# Fatty acids, eicosanoids and bile acids in cecal contents of high-fat-fed C57BL/6J, 129S1 and 129S6 mice

Cecal contents from male C57BL/6J, 129S1 and 129S6 mice fed a 60% fat diet for 12 weeks were extracted with methanol. The extracts were analysed by C18 reversed-phase chromatography with negative-mode mass spectrometry, which captures free fatty acids, oxylipins and bile acids. C57BL/6J mice are obesity-prone, while the two 129 substrains are resistant and differ from each other mainly in vendor-derived microbiota.

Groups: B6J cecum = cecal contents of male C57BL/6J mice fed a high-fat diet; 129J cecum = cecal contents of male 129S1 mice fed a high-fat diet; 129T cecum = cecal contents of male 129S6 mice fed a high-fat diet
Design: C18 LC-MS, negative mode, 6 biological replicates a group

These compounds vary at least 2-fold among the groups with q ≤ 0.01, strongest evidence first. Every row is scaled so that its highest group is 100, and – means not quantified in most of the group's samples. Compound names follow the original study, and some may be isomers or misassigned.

Compound,B6J cecum,129J cecum,129T cecum
2-Hydroxyhexadecanoic acid,3,64,100
2-Hydroxystearic acid,4,72,100
Docosahexaenoic acid,100,15,17
Taurolithocholic acid,13,9,100
15-HETE,100,14,20
Arachidonic acid,100,20,20
Nonadecanoic acid,15,100,80
Eicosapentaenoic acid,100,23,21
Tauroursodeoxycholic acid,13,49,100
Arachidic acid,19,100,91
Docosapentaenoic acid,100,36,28
17-Methylstearic acid,26,100,70
Indoleacetic acid,93,100,24
Adrenic acid,100,38,39
Eicosatrienoic acid,100,55,37
Stearic acid,34,100,94

Long-chain polyunsaturated fatty acids are highest in C57BL/6J contents, including arachidonic, eicosapentaenoic, docosahexaenoic, docosapentaenoic and adrenic acids, along with 15-HETE. These may come from the host through bile or shed cells. 2-Hydroxy fatty acids are lowest in C57BL/6J contents, and taurolithocholic and tauroursodeoxycholic acids are highest in 129S6 contents.